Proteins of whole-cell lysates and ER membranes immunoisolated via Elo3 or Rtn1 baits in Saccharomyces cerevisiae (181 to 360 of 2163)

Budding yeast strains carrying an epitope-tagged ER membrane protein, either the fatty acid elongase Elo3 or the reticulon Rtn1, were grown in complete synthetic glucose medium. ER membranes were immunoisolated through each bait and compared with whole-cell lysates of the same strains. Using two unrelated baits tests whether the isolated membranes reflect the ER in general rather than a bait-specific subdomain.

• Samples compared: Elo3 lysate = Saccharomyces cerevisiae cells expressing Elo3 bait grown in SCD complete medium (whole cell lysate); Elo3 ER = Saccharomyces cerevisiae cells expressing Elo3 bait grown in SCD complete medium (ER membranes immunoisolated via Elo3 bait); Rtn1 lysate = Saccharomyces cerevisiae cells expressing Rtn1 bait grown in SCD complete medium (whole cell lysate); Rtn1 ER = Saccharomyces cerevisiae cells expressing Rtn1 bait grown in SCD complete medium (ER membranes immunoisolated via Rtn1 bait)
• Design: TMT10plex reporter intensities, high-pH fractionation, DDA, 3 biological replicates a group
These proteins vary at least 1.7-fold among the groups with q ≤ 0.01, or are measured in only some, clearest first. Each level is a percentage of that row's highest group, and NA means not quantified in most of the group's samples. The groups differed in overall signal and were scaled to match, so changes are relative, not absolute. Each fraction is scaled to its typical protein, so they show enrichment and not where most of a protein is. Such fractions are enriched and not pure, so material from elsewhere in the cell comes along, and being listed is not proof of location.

gene	protein_id	Elo3 lysate	Elo3 ER	Rtn1 lysate	Rtn1 ER
ALG5	P40350	4	100	4	90
GYP8	P43570	4	100	4	76
POM152	P39685	5	100	5	70
YJL193W	P39542	5	100	5	92
PMT5	P52867	4	100	4	89
PTH2	P34222	5	100	5	96
BET1	P22804	5	100	5	93
KTR7	P40504	5	100	5	92
YHR078W	P38799	4	100	5	96
TCB1	Q12466	4	96	4	100
AGP1	P25376	5	100	4	87
ERV25	P54837	6	100	5	79
GIM3	P53900	100	2	82	2
MSB2	P32334	4	100	4	93
ERG5	P54781	5	100	5	86
UBC6	P33296	5	100	5	93
AVT5	P38176	4	100	5	88
SSM4	P40318	5	100	5	99
MNN11	P46985	5	100	5	88
PEX3	P28795	4	91	4	100
YSP2	Q06681	4	79	5	100
FUI1	P38196	4	100	5	85
VPH2	P32341	5	95	5	100
ORM1	P53224	4	94	4	100
GUP1	P53154	5	100	4	84
HMG1	P12683	4	100	4	61
SLG1	P54867	3	100	5	97
PHO86	P46956	4	99	4	100
LAM4	P38800	4	81	5	100
PGA2	P53903	4	100	4	61
PFA4	Q12006	5	97	6	100
SYG1	P40528	5	100	5	83
IKS1	P47042	5	98	5	100
TMN2	Q04562	5	100	5	86
ALG6	Q12001	4	100	4	70
TAT2	P38967	3	92	4	100
GSC2	P40989	4	100	4	99
YIF1	P53845	5	98	5	100
YLR036C	Q07986	3	100	2	84
MET6	P05694	100	5	86	6
PMT4	P46971	4	100	4	73
ERD2	P18414	4	100	3	79
RMD8	P43620	6	100	6	94
FEN2	P25621	5	100	5	86
PHO91	P27514	4	100	5	71
FPS1	P23900	6	100	6	85
GAP1	P19145	5	100	5	79
ECM3	Q99252	6	100	6	92
VTC5	P38966	5	100	5	88
HEH2	Q03281	6	100	6	54
TIP20	P33891	6	88	6	100
MRP8	P35719	100	6	81	5
ALB1	P47019	100	2	99	2
ERG11	P10614	6	100	6	85
ABF2	Q02486	100	4	59	5
NDC1	P32500	5	100	5	70
BPT1	P14772	5	100	5	91
ERG24	P32462	6	100	6	82
EMP46	Q12396	6	100	6	93
ATG40	Q99325	5	72	5	100
SPC3	Q12133	6	100	5	86
MPS2	P53159	6	100	6	63
RPL26B	P53221	100	6	92	6
FEX1	Q08913	5	99	5	100
ERO1	Q03103	5	100	5	94
DPL1	Q05567	5	100	5	92
SEC22	P22214	6	100	6	90
LEM3	P42838	5	93	5	100
SED4	P25365	5	100	6	91
DNF1	P32660	6	100	6	94
YLR001C	Q07895	5	100	5	85
ADO1	P47143	100	5	94	5
DRS2	P39524	6	100	6	88
CBR1	P38626	6	100	5	86
EMC2	P47133	5	100	4	86
OSW7	P43611	5	100	6	75
YIP5	P53108	5	100	6	98
RPO26	P20435	100	3	96	3
HOC1	P47124	6	87	5	100
YBL086C	P38177	5	88	5	100
CUE1	P38428	5	100	5	77
CSF1	Q12150	5	95	6	100
VHC1	P38329	5	100	5	80
FLC2	P39719	5	98	6	100
CDC50	P25656	6	98	6	100
IZH2	Q12442	5	100	6	92
CDC1	P40986	5	100	6	97
VBA1	Q04301	6	100	6	82
ZEO1	Q08245	100	6	85	6
LAM1	P38851	5	86	5	100
AVT1	P47082	5	100	6	83
OCH1	P31755	5	90	6	100
YVC1	Q12324	5	100	5	82
SHE10	P53075	6	96	6	100
LYP1	P32487	6	100	6	87
DPP1	Q05521	6	100	5	78
YCR061W	P25639	4	100	5	94
YMR226C	Q05016	100	7	100	7
PTM1	P32857	5	100	5	92
BAP2	P38084	6	94	7	100
MDH1	P17505	100	6	98	8
HOB2	Q06116	5	100	4	100
YCR023C	P25351	6	100	6	86
RBD2	Q12270	5	98	5	100
KTR4	P38131	5	100	5	85
INO1	P11986	100	4	90	6
SLP1	Q12232	7	93	7	100
RER1	P25560	6	100	6	98
GMH1	P36125	6	100	6	91
YCF1	P39109	5	100	5	83
YPR114W	Q06107	5	100	5	81
ALG1	P16661	6	98	7	100
ERP1	Q05359	7	100	6	96
IRE1	P32361	6	100	7	98
TSC10	P38342	6	98	6	100
CPR8	P53728	6	100	5	94
STI1	P15705	100	7	92	7
MNN10	P50108	7	100	7	95
OYE2	Q03558	100	4	97	4
LRO1	P40345	5	100	6	87
CHS2	P14180	6	100	6	98
ASI3	P53983	6	100	5	49
EMP47	P43555	6	97	5	100
ZRT2	Q12436	4	100	4	84
FKS1	P38631	6	100	6	94
SPT23	P35210	6	100	6	99
CHS3	P29465	5	100	6	91
DSC3	Q12015	6	100	6	80
HIP1	P06775	6	100	6	85
MNN5	P46982	6	100	6	98
GNP1	P48813	7	100	6	90
SRC1	Q03707	7	100	7	54
VPS70	P47161	4	91	5	100
ESBP6	P53918	6	100	7	87
DIP5	P53388	6	100	6	91
YOR097C	Q12274	6	86	6	100
MNN1	P39106	5	100	6	91
GPI16	P38875	4	100	4	80
DNF3	Q12674	7	100	7	95
RPL29	P05747	100	7	91	3
PFF1	P38244	5	100	6	69
KHA1	P40309	6	100	7	100
KRE2	P27809	6	100	6	97
TLG1	Q03322	5	93	5	100
GRX6	Q12438	6	100	5	94
SEC11	P15367	6	100	6	89
VTH1	P40438	8	100	7	80
SAC1	P32368	6	100	6	99
LAM6	Q08001	7	84	7	100
CCC2	P38995	6	100	6	87
HFL1	P36142	6	100	6	81
VAN1	P23642	7	100	7	95
YLR173W	Q06247	6	100	5	78
IMD4	P50094	100	3	92	5
CPR4	P25334	7	100	7	98
DYS1	P38791	100	4	99	8
KTR3	P38130	6	100	7	96
DGA1	Q08650	6	98	6	100
DNF2	Q12675	7	100	7	94
YSA1	Q01976	100	5	96	6
FRE8	Q12209	5	100	5	78
MPS3	P47069	7	100	7	64
DCR2	Q05924	6	100	7	92
ENV10	Q99382	7	100	7	96
HRI1	Q05905	100	3	99	6
OST6	Q03723	6	100	6	84
RPL18A	P0CX49	8	100	7	98
OPY2	Q06810	7	100	7	97
ICE2	P40499	5	100	5	83
USA1	Q03714	6	93	7	100
FTH1	P38310	6	100	6	82
YHR045W	P38775	7	100	7	96
PEX17	P40155	6	90	5	100
YIL067C	P40514	6	100	7	93
STB6	P36085	6	90	7	100
VCX1	Q99385	6	100	6	73
RAD23	P32628	97	8	100	9
ERG1	P32476	6	100	6	98
MNN2	P38069	6	100	6	96
ELO2	P25358	7	100	7	87